Protein levels in whole Caenorhabditis elegans across adult age, with and without ergothioneine

Whole adult C. elegans hermaphrodites were collected on day 1 of adulthood without treatment. Others were kept on vehicle (DMSO) or ergothioneine and collected on days 4 and 10. Ergothioneine is a dietary thione that the study proposes acts as a substrate of cystathionine gamma-lyase, raising hydrogen sulfide production and protein persulfidation. Proteins were measured label-free on a timsTOF instrument.

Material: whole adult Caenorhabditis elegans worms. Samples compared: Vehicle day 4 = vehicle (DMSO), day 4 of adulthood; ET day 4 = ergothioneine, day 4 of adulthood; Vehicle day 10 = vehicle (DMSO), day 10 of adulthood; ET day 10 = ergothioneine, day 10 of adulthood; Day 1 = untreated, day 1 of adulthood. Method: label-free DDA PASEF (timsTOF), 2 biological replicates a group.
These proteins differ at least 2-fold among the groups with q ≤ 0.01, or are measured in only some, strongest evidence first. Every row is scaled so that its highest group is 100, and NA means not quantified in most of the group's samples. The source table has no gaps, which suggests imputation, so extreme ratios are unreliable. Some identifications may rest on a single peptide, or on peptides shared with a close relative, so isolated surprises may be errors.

| gene | name | Vehicle day 4 | ET day 4 | Vehicle day 10 | ET day 10 | Day 1 |
| --- | --- | --- | --- | --- | --- | --- |
| spex-3 | Toxin | 23 | 25 | 100 | 95 | 1 |
| CELE_F45E12.5 | 60S ribosomal protein L23 | 1 | 3 | 65 | 100 | 4 |
| ule-2 | Uterine Lumin Expressed/locailized | 21 | 15 | 88 | 100 | 2 |
| far-3 | Fatty-acid and retinol-binding protein 1 | 36 | 37 | 91 | 100 | 2 |
| acdh-1 | Short/branched chain specific acyl-CoA dehydrogenase, mitochondrial | 55 | 46 | 2 | 3 | 100 |
| ule-1 | Chitin-binding type-2 domain-containing protein | 27 | 26 | 97 | 100 | 4 |
| ttr-51 | Transthyretin-like family protein | 26 | 20 | 82 | 100 | 4 |
| ugt-46 | Putative UDP-glucuronosyltransferase ugt-46 | 4 | 4 | 67 | 100 | 5 |
| rbm-26 | C3H1-type domain-containing protein | 47 | 44 | 80 | 100 | 4 |
| ttr-45 | Transthyretin-like family protein | 23 | 19 | 99 | 100 | 5 |
| cpi-1 | Cystatin cpi-1 | 17 | 18 | 100 | 94 | 5 |
| CELE_E04F6.8 | Cuticle protein | 22 | 25 | 100 | 100 | 5 |
| tbcc-1 | C-CAP/cofactor C-like domain-containing protein | 94 | 89 | 86 | 100 | 5 |
| msd-2 | MSP domain-containing protein | 3 | 4 | 5 | 6 | 100 |
| stha-3 | Conserved secreted protein | 42 | 45 | 100 | 75 | 4 |
| fip-5 | Fungus-Induced Protein | 26 | 21 | 81 | 100 | 3 |
| skr-3 | Skp1-related protein | 93 | 93 | 100 | 7 | 92 |
| CELE_Y59E9AR.1 | Major sperm protein | 5 | 6 | 12 | 11 | 100 |
| CELE_Y57G11B.5 | DUF19 domain-containing protein | 31 | 30 | 100 | 96 | 8 |
| ule-5 | Uterine Lumin Expressed/locailized | 57 | 38 | 95 | 100 | 6 |
| ule-4 | UPF0375 protein ule-4 | 25 | 21 | 100 | 94 | 7 |
| clec-146 | C-type lectin domain-containing protein | 27 | 24 | 76 | 100 | 6 |
| sams-1 | Probable S-adenosylmethionine synthase 1 | 77 | 79 | 9 | 10 | 100 |
| try-14 | Peptidase S1 domain-containing protein | 53 | 51 | 99 | 100 | 10 |
| srlf-34 | SXP/RAL-2 family protein Ani s 5-like cation-binding domain-containing protein | 37 | 41 | 85 | 100 | 5 |
| pcbd-1 | Putative pterin-4-alpha-carbinolamine dehydratase | 52 | 60 | 100 | 95 | 6 |
| CELE_E04F6.9 | Periplasmic protein | 33 | 33 | 98 | 100 | 10 |
| F08B12.4 | Uncharacterized protein F08B12.4 | 38 | 42 | 100 | 97 | 11 |
| asp-2 | Peptidase A1 domain-containing protein | 84 | 89 | 10 | 12 | 100 |
| CELE_ZC373.2 | Secreted protein | 48 | 47 | 96 | 100 | 11 |
| msra-1 | peptide-methionine (S)-S-oxide reductase | 91 | 68 | 9 | 12 | 100 |
| zwl-1 | Protein zwilch homolog | 10 | 8 | 90 | 100 | 10 |
| asp-13 | Peptidase A1 domain-containing protein | 90 | 100 | 11 | 12 | 72 |
| CELE_H01G02.1 | Apple domain-containing protein | 13 | 15 | 100 | 91 | 4 |
| lys-7 | Lysozyme-like protein 7 | 47 | 46 | 100 | 90 | 7 |
| anp-1 | Aminopeptidase | 29 | 22 | 100 | 50 | 5 |
| ttr-2 | Transthyretin-like protein 2 | 28 | 27 | 95 | 100 | 13 |
| perm-4 | PERMeable eggshell | 51 | 46 | 100 | 99 | 11 |
| CELE_ZK813.3 | FIP (Fungus-Induced Protein) Related | 46 | 55 | 100 | 83 | 5 |
| asp-1 | Aspartic protease 1 | 57 | 50 | 9 | 6 | 100 |
| CELE_T09B4.5 | Uncharacterized protein | 13 | 16 | 100 | 97 | 10 |
| asp-5 | Peptidase A1 domain-containing protein | 97 | 100 | 15 | 14 | 70 |
| ubc-13 | Ubiquitin-conjugating enzyme E2 13 | 42 | 43 | 93 | 100 | 15 |
| pqn-31 | Prion-like-(Q/N-rich)-domain-bearing protein | 16 | 13 | 100 | 81 | 10 |
| nas-11 | Zinc metalloproteinase nas-11 | 45 | 51 | 100 | 99 | 14 |
| ule-3 | Uterine Lumin Expressed/locailized | 48 | 45 | 85 | 100 | 11 |
| B0495.7 | Putative endoplasmic reticulum metallopeptidase 1-A | 25 | 29 | 100 | 96 | 13 |
| ssp-10 | Sperm-specific class P protein 10 | 14 | 17 | 11 | 13 | 100 |
| mbug-1 | CUB-like domain-containing protein | 68 | 76 | 97 | 100 | 10 |
| perm-2 | Secreted protein | 43 | 54 | 100 | 82 | 12 |
| CELE_F55B11.2 | DUF19 domain-containing protein | 36 | 30 | 91 | 100 | 15 |
| CELE_F23D12.11 | GLOBIN domain-containing protein | 69 | 75 | 14 | 13 | 100 |
| CELE_W01F3.2 | Uncharacterized protein | 55 | 57 | 97 | 100 | 17 |
| lgmn-1 | legumain | 29 | 34 | 96 | 100 | 8 |
| vit-6 | Vitellogenin-6 | 43 | 40 | 100 | 97 | 13 |
| CELE_F48C1.9 | FIP (Fungus-Induced Protein) Related | 22 | 20 | 92 | 100 | 9 |
| lem-2 | LEM protein 2 | 100 | 77 | 31 | 28 | 10 |
| pgp-12 | p-GlycoProtein related | 18 | 17 | 100 | 99 | 10 |
| pmt-2 | Phosphoethanolamine N-methyltransferase 2 | 92 | 84 | 12 | 16 | 100 |
| srlf-31 | SXP/RAL-2 family protein Ani s 5-like cation-binding domain-containing protein | 33 | 33 | 97 | 100 | 18 |
| slc-25a46 | Solute carrier family 25 member 46 | 41 | 40 | 99 | 100 | 11 |
| Y45F10C.4 | UPF0375 protein Y45F10C.4 | 28 | 29 | 100 | 82 | 11 |
| ddx-46 | RNA helicase | 26 | 23 | 100 | 98 | 12 |
| CELE_F40F8.5 | Expressed conserved protein | 25 | 35 | 100 | 79 | 13 |
| cbd-1 | Chitin-binding domain protein cbd-1 | 34 | 35 | 100 | 82 | 13 |
| tep-1 | TEP1-F | 49 | 52 | 100 | 96 | 17 |
| allo-1 | Allophagy receptor allo-1 | 17 | 76 | 100 | 100 | 76 |
| CELE_T12B5.15 | Secreted protein | 49 | 49 | 100 | 97 | 15 |
| CELE_ZK856.7 | Secreted protein | 31 | 28 | 100 | 84 | 14 |
| lys-4 | LYSozyme | 84 | 75 | 14 | 14 | 100 |
| cth-1 | cystathionine gamma-lyase | 100 | 97 | 12 | 20 | 53 |
| mtm-6 | phosphatidylinositol-3,5-bisphosphate 3-phosphatase | 77 | 77 | 17 | 16 | 100 |
| C08A9.10 | DUF19 domain-containing protein | 14 | 14 | 86 | 100 | 13 |
| CELE_F54F7.3 | DUF19 domain-containing protein | 27 | 31 | 100 | 98 | 13 |
| lpd-6 | Brix domain-containing protein | 33 | 29 | 13 | 100 | 38 |
| lbp-2 | Fatty acid-binding protein homolog 2 | 46 | 40 | 85 | 100 | 17 |
| asns-2 | Asparagine synthetase [glutamine-hydrolyzing] | 96 | 100 | 15 | 18 | 37 |
| ttr-59 | Transthyretin-like family protein | 39 | 39 | 100 | 84 | 24 |
| hex-1 | Beta-hexosaminidase A | 17 | 17 | 100 | 90 | 17 |
| clec-222 | C-type LECtin | 15 | 100 | 25 | 21 | 99 |
| his-24 | Histone 24 | 14 | 13 | 100 | 85 | 20 |
| cyn-2 | Peptidyl-prolyl cis-trans isomerase 2 | 26 | 26 | 83 | 100 | 14 |
| ttr-41 | Transthyretin-like family protein | 42 | 44 | 99 | 100 | 22 |
| msp-10 | Major sperm protein 10/36/56/76 | 15 | 15 | 18 | 20 | 100 |
| cpr-6 | Cathepsin B-like cysteine proteinase 6 | 62 | 63 | 94 | 100 | 21 |
| fat-2 | Delta(12) fatty acid desaturase fat-2 | 53 | 54 | 15 | 19 | 100 |
| CELE_Y32H12A.8 | WDR59/RTC1-like RING zinc finger domain-containing protein | 42 | 41 | 98 | 100 | 18 |
| cbl-1 | plant cystathionine gamma-synthase | 100 | 98 | 19 | 29 | 70 |
| clec-1 | C-type lectin domain-containing protein | 67 | 66 | 25 | 20 | 100 |
| txdc-12.1 | Thioredoxin domain-containing protein | 34 | 43 | 18 | 17 | 100 |
| hsp-43 | SHSP domain-containing protein | 41 | 44 | 100 | 94 | 21 |
| CELE_ZK813.2 | Neuropeptide-Like Protein | 74 | 71 | 83 | 100 | 16 |
| msp-78 | Major sperm protein 78 | 20 | 17 | 24 | 25 | 100 |
| sur-5 | Acetoacetyl-CoA synthetase | 36 | 38 | 20 | 23 | 100 |
| asp-14 | Peptidase A1 domain-containing protein | 69 | 100 | 17 | 17 | 72 |
| rips-1 | Methyltransferase domain-containing protein | 26 | 23 | 92 | 100 | 28 |
| d1054.10 | DUF1525 domain-containing protein | 49 | 42 | 81 | 100 | 21 |
| pud-2.1 | Up-regulated in Daf-2 domain-containing protein | 88 | 100 | 25 | 25 | 63 |
| clec-266 | C-type lectin domain-containing protein | 18 | 17 | 97 | 100 | 18 |
| dhs-25 | (3R)-3-hydroxyacyl-CoA dehydrogenase | 95 | 82 | 19 | 26 | 100 |
| apm-1 | MHD domain-containing protein | 20 | 33 | 85 | 100 | 17 |
| pod-2 | Acetyl-CoA carboxylase | 71 | 73 | 17 | 25 | 100 |
| clu-1 | Clustered mitochondria protein homolog | 62 | 51 | 20 | 28 | 100 |
| cyp-33a1 | CYtochrome P450 family | 41 | 47 | 99 | 100 | 18 |
| CELE_F13H10.8 | Small subunit of serine palmitoyltransferase | 62 | 79 | 22 | 25 | 100 |
| idh-1 | Isocitrate dehydrogenase [NADP] | 72 | 66 | 20 | 28 | 100 |
| cest-5.2 | Carboxylesterase type B domain-containing protein | 30 | 32 | 100 | 78 | 18 |
| sec-16A.1 | Protein transport protein sec-16A.1 | 28 | 49 | 100 | 96 | 20 |
| cpg-1 | Chondroitin proteoglycan 1 | 50 | 52 | 100 | 92 | 25 |
| clec-87 | C-type lectin domain-containing protein 87 | 24 | 31 | 100 | 96 | 48 |
| tth-1 | Thymosin beta | 68 | 67 | 85 | 100 | 24 |
| ctg-2 | CRAL-TRIO domain-containing protein | 46 | 53 | 100 | 100 | 19 |
| mrp-6 | Multidrug resistance-associated protein lethal(2)03659 | 51 | 57 | 100 | 96 | 21 |
| htz-1 | Histone H2A.V | 28 | 30 | 100 | 93 | 33 |
| K12H4.7 | Putative serine protease K12H4.7 | 100 | 98 | 24 | 25 | 82 |
| ttr-36 | Transthyretin-like family protein | 45 | 54 | 100 | 91 | 27 |
| acbp-3 | Acyl-CoA-binding protein homolog 3 | 66 | 54 | 23 | 24 | 100 |
| acds-10 | Acyl-CoA dehydrogenase family member 11 | 22 | 23 | 92 | 100 | 34 |
| CELE_T28A11.2 | T20D4.11-like domain-containing protein | 53 | 61 | 100 | 98 | 25 |
| unc-96 | CRE-UNC-96 protein | 26 | 28 | 100 | 85 | 32 |
| srlf-7 | SXP/RAL-2 family protein Ani s 5-like cation-binding domain-containing protein | 32 | 32 | 100 | 73 | 21 |
| C41G11.1 | Calcineurin-like phosphoesterase domain-containing protein | 26 | 24 | 100 | 85 | 28 |
| CELE_Y53G8AR.9 | C3H1-type domain-containing protein | 32 | 32 | 89 | 100 | 30 |
| pqn-52 | DUF1080 domain-containing protein | 42 | 44 | 100 | 90 | 25 |
| ahcy-1 | Adenosylhomocysteinase | 89 | 85 | 31 | 34 | 100 |
| ldp-1 | Lipid droplet localized protein | 72 | 84 | 27 | 24 | 100 |
| pmp-2 | Peroxisomal Membrane Protein related | 36 | 24 | 66 | 100 | 29 |
| CELE_R10H10.3 | CUB domain-containing protein | 92 | 100 | 32 | 28 | 72 |
| CELE_F52E1.14 | ZP domain-containing protein | 100 | 87 | 31 | 25 | 68 |
| srap-1 | Apple domain-containing protein | 26 | 27 | 100 | 89 | 28 |
| cpt-1 | carnitine O-palmitoyltransferase | 47 | 48 | 100 | 93 | 28 |
| dhgd-1 | D-2-hydroxyglutarate dehydrogenase, mitochondrial | 100 | 99 | 30 | 37 | 93 |
| ttr-35 | Transthyretin-like family protein | 52 | 51 | 99 | 100 | 25 |
| hpo-6 | CUB_2 domain-containing protein | 36 | 34 | 74 | 100 | 27 |
| ZK1320.2 | Uncharacterized protein ZK1320.2 | 100 | 96 | 48 | 49 | 24 |
| msa-1 | Transmembrane protein | 94 | 100 | 74 | 68 | 27 |
| pept-2 | Peptide transporter family 2 | 44 | 52 | 100 | 85 | 26 |
| mix-1 | Mitotic chromosome and X-chromosome-associated protein mix-1 | 62 | 76 | 100 | 96 | 24 |
| asp-4 | Aspartic protease 4 | 77 | 80 | 95 | 100 | 28 |
| his-48 | Probable histone H2B 4 | 33 | 36 | 100 | 88 | 53 |
| gln-3 | Glutamine synthetase | 83 | 100 | 27 | 27 | 73 |
| let-767 | Very-long-chain 3-oxooacyl-coA reductase let-767 | 70 | 99 | 35 | 27 | 100 |
| calu-1 | Reticulocalbin-3 | 74 | 77 | 32 | 35 | 100 |
| spds-1 | PABS domain-containing protein | 74 | 89 | 27 | 25 | 100 |
| hpd-1 | 4-hydroxyphenylpyruvate dioxygenase | 100 | 99 | 31 | 42 | 97 |
| prmt-1 | Protein arginine N-methyltransferase 1 | 61 | 58 | 32 | 37 | 100 |
| vgln-1 | K Homology domain-containing protein | 75 | 71 | 30 | 29 | 100 |
| kola-5 | EGF-like domain-containing protein | 45 | 49 | 100 | 97 | 28 |
| tyr-4 | ShKT domain-containing protein | 92 | 99 | 99 | 100 | 32 |
| chdp-1 | Calponin homology domain-containing protein | 33 | 34 | 91 | 100 | 44 |
| ifa-4 | Intermediate filament protein ifa-4 | 51 | 57 | 100 | 95 | 33 |
| ttr-47 | Transthyretin-like family protein | 40 | 49 | 100 | 91 | 32 |
| scav-3 | Sensory neuron membrane protein 2 | 59 | 63 | 100 | 100 | 32 |
| ttr-6 | Transthyretin-like family protein | 59 | 61 | 100 | 88 | 28 |
| nst-1 | Guanine nucleotide-binding protein-like 3 homolog | 58 | 55 | 29 | 36 | 100 |
| ech-6 | Probable enoyl-CoA hydratase, mitochondrial | 99 | 100 | 35 | 36 | 83 |
| vsra-1 | Piwi domain-containing protein | 38 | 43 | 86 | 100 | 30 |
| C34C12.8 | GrpE protein homolog, mitochondrial | 66 | 67 | 33 | 39 | 100 |
| kola-3 | EGF-like domain-containing protein | 44 | 47 | 100 | 91 | 31 |
| B0511.6 | ATP-dependent RNA helicase | 52 | 58 | 33 | 30 | 100 |
| hprt-1 | Hypoxanthine phosphoribosyltransferase | 93 | 100 | 36 | 41 | 98 |
| CELE_F58B4.5 | CHK kinase-like domain-containing protein | 100 | 100 | 41 | 29 | 67 |
| rnr-2 | Ribonucleoside-diphosphate reductase small chain | 31 | 38 | 100 | 87 | 79 |
| lbp-6 | Fatty acid-binding protein homolog 6 | 100 | 91 | 38 | 42 | 88 |
| npa-1 | Nematode polyprotein allergen related, post-translationnally cleaved, the diverse 14.5 kDa cleavage products bind lipids and retinol (164.6 kD) (Npa-1) | 47 | 50 | 100 | 80 | 30 |
| Y52B11A.8 | Phospholipase A2-like protein Y52B11A.8 | 51 | 59 | 100 | 91 | 33 |
| lys-8 | LYSozyme | 95 | 100 | 53 | 31 | 86 |
| acs-5 | Long-chain-fatty-acid--CoA ligase | 91 | 100 | 33 | 42 | 98 |
| hpo-19 | NADH-cytochrome b5 reductase | 100 | 92 | 32 | 45 | 93 |
| idhg-2 | Isocitrate dehydrogenase [NAD] subunit, mitochondrial | 87 | 89 | 33 | 43 | 100 |
| nasp-1 | Protein NASP homolog 1 | 32 | 37 | 100 | 92 | 43 |
| art-1 | Probable very-long-chain enoyl-CoA reductase art-1 | 81 | 100 | 81 | 33 | 90 |
| tag-225 | Putative metalloproteinase inhibitor tag-225 | 71 | 66 | 100 | 93 | 36 |
| CELE_T19B10.2 | DUF19 domain-containing protein | 82 | 72 | 84 | 100 | 35 |
| CELE_F21D5.7 | Signal recognition particle 54 kDa protein | 35 | 91 | 100 | 81 | 87 |
| his-1 | Histone H4 | 38 | 38 | 100 | 89 | 59 |
| tsct-2 | Serine-rich adhesin for platelets | 37 | 41 | 100 | 95 | 37 |
| C05C10.3 | Probable succinyl-CoA:3-ketoacid coenzyme A transferase, mitochondrial | 94 | 100 | 39 | 46 | 95 |
| ifb-1 | Intermediate filament protein ifb-1 | 55 | 55 | 100 | 92 | 44 |
| nlp-40 | Neuropeptide-like peptides nlp-40 | 61 | 61 | 94 | 100 | 40 |
| lbp-5 | Fatty acid-binding protein homolog 5 | 100 | 94 | 40 | 44 | 92 |
| F37C4.5 | Protein F37C4.5 | 100 | 94 | 65 | 77 | 41 |
| pck-2 | Phosphoenolpyruvate carboxykinase [GTP] | 89 | 100 | 45 | 49 | 70 |
| ZK1307.1 | Uncharacterized protein ZK1307.1 | 100 | 98 | 42 | 47 | 71 |
| srp-7 | Serpin domain-containing protein | 79 | 71 | 93 | 100 | 42 |
| sqd-1 | RRM domain-containing protein | 72 | 70 | 49 | 44 | 100 |
| rps-10 | Plectin/eS10 N-terminal domain-containing protein | 78 | 70 | 46 | 50 | 100 |
| CELE_Y71F9AL.9 | CUE domain-containing protein | 84 | 95 | 47 | 46 | 100 |
| gfat-2 | glutamine--fructose-6-phosphate transaminase (isomerizing) | 90 | 82 | 51 | 46 | 100 |
| adsl-1 | Adenylosuccinate lyase | 76 | 70 | 45 | 46 | 100 |
| lec-6 | Galectin | 100 | 100 | 48 | 61 | 47 |
| qdpr-1 | Dihydropteridine reductase | 100 | 100 | 48 | 56 | 96 |
| ant-1.1 | ADP/ATP translocase | 90 | 90 | 49 | 52 | 100 |
| srlf-1 | SXP/RAL-2 family protein Ani s 5-like cation-binding domain-containing protein | 84 | 83 | 100 | 100 | 49 |
| kat-1 | Acetyl-CoA acetyltransferase homolog, mitochondrial | 96 | 100 | 50 | 56 | 92 |

Sperm proteins (msd-2 and a major sperm protein) are highest on day 1 and low afterwards, consistent with hermaphrodites using up their self-sperm early in adulthood. Several secreted and uterine-lumen proteins (ule-1, ule-2, ule-4, ule-5 and transthyretin-like proteins ttr-45 and ttr-51) rise on day 10 in both treatment groups. In contrast, sams-1, asp-2 and lys-4 are highest early and fall by day 10, so most variation here follows age more than treatment.